Cotton (Gossypium hirsutum) developing pollen proteome across four stages under control and heat conditions (rows 1–228 of 2739)

Developing male gametophytes of upland cotton were collected at four stages: tetrads just after meiosis, uninucleate microspores, binucleate microspores and mature pollen at anthesis. Plants were grown either at control temperature or under a heat regime of 38 °C by day and 28 °C by night. Pollen development is among the most heat-sensitive phases of a plant's life, so stage-by-stage comparison shows when and how the heat response differs.

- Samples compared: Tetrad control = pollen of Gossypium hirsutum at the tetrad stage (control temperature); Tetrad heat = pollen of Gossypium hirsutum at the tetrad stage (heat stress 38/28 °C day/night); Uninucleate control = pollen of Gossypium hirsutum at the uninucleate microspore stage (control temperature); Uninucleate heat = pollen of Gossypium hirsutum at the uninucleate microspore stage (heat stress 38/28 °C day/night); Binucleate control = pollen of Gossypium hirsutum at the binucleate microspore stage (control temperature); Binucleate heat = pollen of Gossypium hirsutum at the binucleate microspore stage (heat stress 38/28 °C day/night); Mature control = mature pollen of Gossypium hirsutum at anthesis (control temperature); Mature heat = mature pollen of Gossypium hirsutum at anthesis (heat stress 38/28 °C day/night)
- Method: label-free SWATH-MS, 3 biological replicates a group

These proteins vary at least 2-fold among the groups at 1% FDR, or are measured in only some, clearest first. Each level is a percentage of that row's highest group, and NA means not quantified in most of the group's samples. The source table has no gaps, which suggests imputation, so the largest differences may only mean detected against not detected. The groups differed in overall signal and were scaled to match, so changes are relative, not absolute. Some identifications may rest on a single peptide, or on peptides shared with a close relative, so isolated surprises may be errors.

Gene or accession	Protein name	Tetrad control	Tetrad heat	Uninucleate control	Uninucleate heat	Binucleate control	Binucleate heat	Mature control	Mature heat
A0A1U8MXG3		<1	<1	<1	<1	10	9	99	100
LOC121224284	Pectinesterase	<1	<1	<1	<1	8	7	100	90
A0A1U8J6G0		<1	<1	<1	<1	14	11	100	92
Q7Y253	Profilin	<1	<1	<1	<1	15	12	100	100
LOC107942382	Polygalacturonase	<1	<1	<1	<1	9	6	100	93
LOC107927783	18.1 kDa class I heat shock protein	<1	<1	<1	<1	13	17	73	100
A0A1U8MTK7		<1	<1	<1	<1	8	6	100	92
LOC107933694	Invertase inhibitor	<1	<1	15	23	100	48	7	6
LOC107932825	Aldehyde oxidase GLOX1	<1	<1	<1	<1	6	7	91	100
LOC107929553	NAC domain-containing protein 14 isoform X2	<1	<1	<1	<1	12	14	82	100
GASL6	GA-stimulated transcript-like protein 6	<1	<1	3	9	100	48	3	2
LOC107897737	Probable peroxygenase 3	<1	<1	<1	2	81	100	42	52
A0A1U8NX05		<1	<1	<1	<1	14	8	100	100
LOC107961212	Pectinesterase	<1	<1	<1	<1	17	14	100	92
LOC107939482	Aldehyde oxidase GLOX1	<1	<1	<1	<1	8	6	99	100
LOC107934393	Major pollen allergen Ole e 10	<1	<1	<1	<1	5	4	99	100
LOC107932458	actin	<1	<1	<1	<1	14	11	100	94
LOC107951335	Pectate lyase	<1	<1	<1	<1	9	7	100	85
LOC107951807	Profilin	<1	<1	<1	<1	14	13	100	68
LOC107942800	L-ascorbate oxidase homolog	<1	<1	<1	<1	7	7	100	75
LOC107925844	Probable fructokinase-5	<1	<1	<1	<1	27	25	92	100
LOC107939483	Aldehyde oxidase GLOX1	<1	<1	<1	<1	7	7	82	100
LOC107932849	Probable caffeoyl-CoA O-methyltransferase At4g26220 isoform X4	<1	<1	100	92	21	21	1	<1
LOC107934339	Ervatamin-B	<1	<1	<1	1	100	65	7	7
LOC107932824	Aldehyde oxidase GLOX1	<1	<1	<1	<1	6	5	99	100
LOC107918892	Non-specific lipid-transfer protein	<1	<1	<1	3	100	40	12	9
LOC107891856	Exopolygalacturonase	<1	<1	<1	<1	<1	<1	100	83
LOC107935104	Basic blue protein	100	47	36	57	2	1	<1	<1
LOC107928468	Pectinesterase inhibitor domain-containing protein	<1	<1	<1	<1	9	9	100	100
LOC107926160	GDSL esterase/lipase At1g29660	<1	<1	2	2	100	50	35	29
LOC107942900	Anther-specific protein LAT52	<1	<1	<1	<1	13	12	86	100
UGP1	UTP--glucose-1-phosphate uridylyltransferase	1	1	<1	<1	13	16	100	100
LOC107956749	Lipase	<1	<1	3	4	100	54	1	1
LOC107942384	Polygalacturonase-like	<1	<1	<1	<1	7	4	100	80
LOC107954494	Non-specific lipid-transfer protein	<1	<1	2	4	100	51	<1	<1
LOC107956822	PLAT domain-containing protein 3	<1	<1	<1	<1	23	16	100	72
LOC107943217	Pectinesterase inhibitor	<1	<1	<1	<1	8	10	71	100
LOC107929064	Pectinesterase inhibitor domain-containing protein	<1	<1	<1	<1	6	7	83	100
A0A1U8PW33		<1	<1	<1	<1	13	13	100	71
A0A1U8P7U7		<1	<1	<1	<1	2	2	98	100
LOC107893665	UDP-glucose 6-dehydrogenase	<1	<1	<1	<1	10	9	100	98
LOC107890877	Glutamate decarboxylase	<1	<1	<1	<1	12	12	100	95
LOC107937370	Late embryogenesis abundant protein 2	<1	<1	<1	<1	2	6	77	100
LOC107892005	UDP-arabinopyranose mutase	<1	<1	<1	<1	15	15	99	100
LOC107934395	glucan endo-1,3-beta-D-glucosidase	<1	<1	<1	<1	12	9	96	100
LOC107911294	Polygalacturonase	<1	<1	<1	<1	4	5	83	100
LOC107947460	Protein EXORDIUM-like 4	<1	<1	<1	<1	7	6	100	98
LOC107931438	Universal stress protein A-like protein	<1	<1	<1	<1	15	7	100	96
LOC107933993	Polygalacturonase	<1	<1	<1	<1	10	7	76	100
LOC107911329	Late embryogenesis abundant protein 2	<1	<1	<1	<1	2	5	63	100
LOC107950467	PLAT domain-containing protein 3	<1	<1	<1	<1	24	22	100	81
LOC107925625	Pectinesterase inhibitor	<1	<1	<1	<1	11	11	87	100
LOC107896576	14-3-3-like protein GF14 iota	<1	<1	<1	<1	14	14	100	90
LOC107912288	mannan endo-1,4-beta-mannosidase	<1	<1	<1	<1	100	48	1	2
LOC107905325	Carbonic anhydrase	<1	<1	<1	<1	11	6	100	92
LOC107904591	Aldehyde oxidase GLOX	<1	<1	100	67	74	32	4	2
LOC107905948	Probable calcium-binding protein CML13	<1	<1	1	1	11	19	72	100
LOC107934392	Major pollen allergen Ole e 10	<1	<1	<1	<1	8	7	92	100
LOC107911359	L-ascorbate oxidase homolog	<1	<1	65	64	100	27	2	4
LTP4	Lipid transfer protein	<1	<1	75	100	64	38	<1	<1
LOC107944055	fructokinase	<1	<1	<1	<1	19	20	98	100
LOC107952958	L-ascorbate peroxidase	1	<1	<1	<1	21	16	89	100
LOC107936958	Peptidyl-prolyl cis-trans isomerase	<1	<1	<1	<1	25	24	100	80
LOC107912459	Aspartic proteinase NANA, chloroplast	<1	<1	<1	<1	8	7	100	92
LOC107946218	Benzaldehyde dehydrogenase, mitochondrial	20	26	100	93	7	11	<1	<1
LOC107959311	ADP/ATP translocase	<1	<1	<1	1	11	16	100	78
LOC107904415	FAS1 domain-containing protein SELMODRAFT_448915	1	4	19	13	100	56	<1	<1
LOC107938505	Glucan endo-1,3-beta-D-glucosidase isoform X2	100	65	12	4	<1	<1	<1	<1
LOC107936394	Protein HOTHEAD	<1	<1	100	50	11	4	2	2
LOC107942407	Protein C2-DOMAIN ABA-RELATED 4	<1	<1	<1	<1	10	8	77	100
LOC107928387	Olee1-like protein	<1	<1	<1	<1	12	11	100	85
LOC107921926	Dirigent protein	<1	<1	57	100	3	3	<1	<1
LOC107908751	S-adenosylmethionine synthase	<1	1	<1	<1	8	7	100	97
LOC107946580	Aldehyde oxidase GLOX	<1	<1	58	100	6	1	1	1
LOC107955124	23.6 kDa heat shock protein, mitochondrial isoform X2	100	83	71	90	<1	6	<1	2
LOC107952577	aminocyclopropanecarboxylate oxidase	<1	<1	<1	<1	8	8	96	100
LOC107891328	Carbonic anhydrase	<1	<1	8	10	100	44	4	8
A0A1U8LM80		<1	<1	<1	<1	5	4	100	81
LOC107928818	Peptidyl-prolyl cis-trans isomerase	<1	<1	<1	<1	14	11	86	100
LOC107923127	Probable calcium-binding protein CML27	<1	<1	<1	<1	3	5	87	100
LOC107915962	Annexin	<1	<1	1	1	17	22	93	100
FSltp3	Non-specific lipid-transfer protein	31	16	64	65	100	38	<1	<1
LOC107918904	Non-specific lipid-transfer protein	<1	<1	<1	<1	100	65	15	12
LOC107930037	Elicitor-responsive protein 3 isoform X1	1	<1	1	1	18	17	86	100
A0A1U8L700		<1	<1	3	4	100	84	<1	<1
A0A1U8PM91		<1	<1	<1	<1	4	1	100	67
LOC107939121	Adenosylhomocysteinase	<1	<1	<1	<1	19	20	100	61
LOC107924572	Protein EXORDIUM-like 6	<1	<1	<1	<1	<1	<1	76	100
LOC107915349	glucan endo-1,3-beta-D-glucosidase	<1	<1	<1	<1	10	10	100	95
LOC107909181	Olee1-like protein	<1	<1	<1	<1	7	9	93	100
LOC107921145	Villin-2	2	1	1	2	13	13	87	100
LOC107911250	Mitochondrial phosphate carrier protein 3, mitochondrial	<1	<1	<1	<1	14	16	100	83
LOC107961143	Anther-specific protein LAT52	<1	<1	2	<1	11	6	88	100
LOC107909301	Clathrin light chain	<1	<1	<1	<1	9	6	87	100
LOC107933206	UDP-glucuronate decarboxylase	<1	<1	<1	<1	9	9	90	100
LOC107947536	inorganic diphosphatase	<1	<1	1	1	11	9	100	87
LOC107927409	Agglutinin domain-containing protein	1	1	<1	1	100	60	26	24
LOC107943635	Actin-like	1	1	<1	<1	12	11	97	100
LOC107957992	Histone H4	68	100	17	43	18	22	<1	<1
LOC107930885	Beta-glucosidase 12	<1	2	1	1	13	15	88	100
LOC107933632	Polygalacturonase	2	<1	5	10	100	70	15	18
Q6RY01	UDP glucose pyrophosphorylase	<1	<1	<1	<1	15	15	88	100
LOC107923501	Villin-3 isoform X3	2	<1	7	5	8	10	81	100
LOC107914974	Probable peroxygenase 3	<1	<1	<1	3	98	100	45	39
LOC107931280	beta-fructofuranosidase	<1	1	<1	<1	9	7	100	64
LOC107910595	Pectinesterase	<1	<1	2	<1	9	7	100	98
LOC107949718	Vignain	1	<1	2	1	100	41	5	3
LOC107958169	Peamaclein	100	75	4	24	<1	<1	2	2
LOC107905363	Fructose-bisphosphate aldolase	2	1	3	3	11	10	100	83
LOC107926417	Pectinesterase	<1	<1	<1	<1	14	8	100	81
LOC107951978	Cation/H(+) antiporter 19	<1	2	1	1	10	7	94	100
LOC107914366	Histone H3	71	100	20	41	21	20	<1	<1
LOC107931796	Protein trichome birefringence-like 39	<1	<1	<1	<1	100	69	<1	<1
LOC107896087	Anther-specific protein LAT52	2	<1	<1	1	34	24	100	81
LOC107920151	Alpha-xylosidase 1	2	1	3	<1	100	45	4	6
A0A1U8PLI8		100	53	49	29	17	5	<1	<1
LOC107942886	UDP-arabinose 4-epimerase 1	<1	1	1	<1	7	8	73	100
LOC107937367	Phospholipase D	<1	<1	1	<1	10	11	100	73
A0A1U8LST4		<1	<1	<1	<1	100	41	11	13
LOC107898944	Bifunctional epoxide hydrolase 2	<1	<1	100	86	31	24	1	1
LOC107932508	Beta-galactosidase	1	1	9	6	21	11	100	89
LOC107914343	Calcium-transporting ATPase	2	1	1	2	13	12	100	97
LOC107905564	Alpha-amylase	2	1	2	2	100	40	3	4
LOC107888070	LOW QUALITY PROTEIN: 4-coumarate--CoA ligase-like 1	5	4	76	100	4	4	<1	<1
LOC107950250	Heat shock cognate 70 kDa protein 2	2	<1	1	1	14	13	80	100
LOC107915922	Probable peroxygenase 3	1	2	4	5	100	87	23	30
LOC107959162	Neutral ceramidase	2	<1	2	2	100	90	2	2
LOC107901684	Plasma membrane ATPase	1	<1	1	2	7	8	100	96
A0A1U8N168		<1	<1	7	8	14	12	100	97
LOC107921914	Peroxidase	<1	<1	<1	<1	8	7	100	100
LOC107959239	Lysosomal beta glucosidase	2	2	2	2	65	39	86	100
DHAR1	Fiber dehydroascorbate reductase protein	60	44	80	67	91	100	2	2
LOC107961272	Beta-glucosidase 44	3	2	1	3	77	42	100	51
A0A1U8J6E7		1	1	11	20	58	100	5	1
LOC107945142	D-3-phosphoglycerate dehydrogenase	3	3	2	2	17	17	100	96
LOC107914426	1,3-beta-glucan synthase	1	1	1	1	10	11	100	94
LOC107949282	Uncharacterized protein isoform X1	<1	1	1	<1	20	18	100	90
LOC107933459	23.6 kDa heat shock protein, mitochondrial isoform X2	100	69	6	7	<1	2	1	2
A0A1U8NH92		64	71	52	100	9	10	2	2
LOC107888342	Plant/F25P12-18 protein	5	3	100	79	5	5	1	1
LOC107885944	Heat shock cognate 70 kDa protein 2	<1	1	2	2	24	27	81	100
LOC107900141	Protein RALF-like 4	<1	<1	<1	<1	4	5	91	100
LOC107946285	HMG-Y-related protein B	100	62	3	4	<1	<1	<1	<1
LOC107954730	Glucose-1-phosphate adenylyltransferase	4	4	2	2	24	25	98	100
LOC107899418	Late embryogenesis abundant protein D-34-like	<1	<1	5	6	12	14	100	90
A0A1U8LLF0		1	1	1	1	3	3	100	98
LOC107944583	soluble epoxide hydrolase	<1	<1	4	5	63	100	1	1
LOC107894847	Translationally-controlled tumor protein homolog isoform X1	<1	2	6	4	20	13	95	100
LOC107914927	Acyl-[acyl-carrier-protein] desaturase	<1	<1	9	32	100	74	4	4
LOC121202824	Annexin	20	14	25	23	79	100	2	2
LOC107913683	Fasciclin-like arabinogalactan protein 21	67	100	<1	1	<1	<1	3	2
LOC107913035	Thioredoxin H-type	2	2	2	2	23	27	78	100
A0A1U8I271		<1	<1	<1	<1	5	4	100	58
A0A1U8J6N9		100	42	3	5	<1	<1	<1	<1
LOC107911281	H/ACA ribonucleoprotein complex subunit GAR1	<1	<1	1	1	35	40	85	100
LOC107912464	Acetyl-CoA acetyltransferase, cytosolic 1	5	5	100	68	20	20	<1	2
LOC107924433	glutathione transferase	11	6	44	54	100	92	2	2
LOC107923683	Exopolygalacturonase	<1	<1	4	1	10	15	100	90
LOC107956979	Carbonic anhydrase	1	<1	1	<1	16	22	82	100
LOC107932828	Uncharacterized protein isoform X1	100	66	13	9	2	1	2	3
LOC107954190	ABC transporter G family member 31 isoform X1	2	2	3	2	13	13	98	100
LMWHSP2	17.5 kDa class I heat shock protein-like	3	4	1	4	27	56	53	100
A0A1U8L3R1		2	1	1	<1	4	5	100	93
LOC107904172	Dirigent protein	82	30	100	42	62	40	2	1
LOC107954997	Subtilisin-like protease SBT5.3	<1	<1	<1	1	49	51	100	95
LOC107915254	Alpha-galactosidase	1	1	4	1	52	25	100	61
LOC107925006	NADH:ubiquinone reductase (non-electrogenic)	2	3	2	2	17	19	95	100
LOC107903740	Carbonic anhydrase	1	1	<1	<1	16	20	83	100
LOC107890215	Actin-depolymerizing factor 7	<1	<1	<1	<1	4	4	89	100
LOC107904786	Cytochrome c	<1	<1	<1	<1	24	8	100	91
LOC107946286	HMG-Y-related protein A	86	100	4	6	<1	<1	<1	<1
LOC107908281	4-coumarate--CoA ligase-like 1	8	6	100	96	<1	<1	<1	<1
LOC107961761	Fasciclin-like arabinogalactan protein 3	1	<1	1	2	37	31	100	76
A0A1U8N9C6		11	7	100	66	<1	<1	<1	<1
A0A1U8L9B7		1	<1	2	1	12	12	100	82
LOC107898802	S-adenosylmethionine synthase	1	<1	1	<1	3	2	95	100
LOC107946640	Pectinesterase	<1	1	1	1	4	7	100	89
LOC107947406	Beta-galactosidase	<1	<1	<1	<1	11	9	100	81
LOC107900804	Nucleoside diphosphate kinase	91	42	100	49	42	42	2	2
LOC107888029	Pectinesterase	2	2	2	2	95	100	35	44
LOC107916604	Serine-rich adhesin for platelets isoform X1	1	<1	1	1	2	4	100	88
LOC107926414	Pectinesterase	<1	1	1	2	1	<1	76	100
LOC107925999	Alpha-dioxygenase 1	1	<1	2	2	2	3	100	74
LOC107933267	Purple acid phosphatase	1	<1	2	1	100	39	1	2
LOC107921291	66 kDa stress protein	2	1	1	2	19	15	100	81
LOC107904427	Annexin D4	2	<1	16	30	53	100	2	3
A0A1U8NK33		1	<1	1	1	100	37	4	5
LOC107904295	Late embryogenesis abundant protein 47	<1	2	2	2	7	9	100	94
LOC107948962	glutathione transferase	47	42	76	100	39	38	3	2
LOC107938139	Tubulin beta chain	1	3	<1	<1	14	17	82	100
LOC107931132	Dirigent protein	100	39	78	39	48	31	1	<1
LOC107904385	FAS1 domain-containing protein SELMODRAFT_448915	1	3	14	8	100	56	<1	<1
LOC107935997	V-type proton ATPase subunit E-like	<1	<1	<1	<1	15	12	96	100
LOC107911225	Aspartic proteinase nepenthesin-1	1	<1	2	<1	48	37	100	96
LOC107934781	TRAF-type domain-containing protein	3	4	3	3	13	9	100	99
LOC107943114	Pectinesterase inhibitor 10	<1	2	6	6	98	78	90	100
LOC107912810	Naringenin,2-oxoglutarate 3-dioxygenase	29	22	78	100	76	78	<1	1
LOC107892351	Aldose 1-epimerase	<1	1	<1	<1	5	4	97	100
LOC107956745	Polygalacturonase	<1	1	1	2	5	4	100	86
LOC107946505	Anther-specific protein LAT52	1	2	2	1	13	8	100	88
LOC107899080	Katanin p60 ATPase-containing subunit A-like 2 isoform X1	12	9	17	30	81	100	3	2
LOC107908343	V-type proton ATPase subunit G	<1	<1	<1	<1	7	15	76	100
LOC107928868	EC protein homolog	<1	<1	<1	<1	5	3	92	100
LOC107954487	Aspartyl protease family protein 2	3	2	100	95	91	45	5	5
LOC107929407	Upstream activation factor subunit UAF30	100	86	18	27	10	13	9	2
A0A1U8J1D0		<1	<1	100	87	4	3	1	<1
LOC107908998	Alpha-galactosidase	<1	3	<1	<1	34	13	66	100
A0A1U8JL64		3	2	2	2	7	7	100	84
LOC107898449	Thaumatin-like protein 1b	<1	1	<1	<1	100	35	<1	1
LOC107929330	Vesicle-associated protein 2-1 isoform X3	<1	1	2	2	14	12	99	100
LOC107916918	Dirigent protein	85	55	100	48	52	27	4	1
LOC107945393	Enoyl-[acyl-carrier-protein] reductase [NADH], chloroplastic	7	5	90	84	100	94	2	2
LOC107936357	Protein trichome birefringence-like 38	<1	<1	<1	<1	100	53	1	<1
LOC107957888	Probable pectin methylesterase CGR2	2	1	2	2	15	13	100	70
A0A1U8MEE6		2	3	67	100	44	59	<1	1
LOC107960480	Glycine-rich cell wall structural protein	3	2	<1	2	7	6	100	75
LOC107956470	Methyltransferase	<1	1	3	2	14	10	100	70
LOC107942989	2-nitropropane dioxygenase	25	11	81	26	100	77	3	3
LOC107950819	Short-chain dehydrogenase/reductase	1	<1	1	1	13	16	86	100
LOC107890355	Actin-like	3	3	3	3	15	15	99	100
LOC107953641	Rho GDP-dissociation inhibitor 1-like	<1	<1	<1	<1	23	12	96	100
LOC107917648	Dirigent protein	<1	<1	73	100	50	34	1	<1
LOC107908889	Probable cysteine protease RD21B	3	1	2	1	5	4	100	84
LOC107921228	Beta-glucosidase BoGH3B	2	1	3	3	20	13	100	73
LOC107898364	Protein RALF-like 22	3	2	2	<1	14	14	96	100
LOC107960610	Agglutinin domain-containing protein	2	<1	1	2	100	46	28	26
LOC121202986	Naringenin,2-oxoglutarate 3-dioxygenase	43	33	98	100	37	27	2	3
LOC107898324	Anther-specific protein LAT52	2	<1	3	<1	42	29	87	100

Mature pollen is marked by cell-wall remodelling enzymes (pectinesterases, polygalacturonase, exopolygalacturonase, pectate lyase), profilins, actin and the pollen-specific LAT52 and Ole e 10 proteins, which are stored for pollen tube growth. Histones are highest at the tetrad stage and fall steadily towards maturity, consistent with recent division in the earliest cells. Early-stage samples are harder to separate from the surrounding anther, so some sporophytic tissue may contribute to them.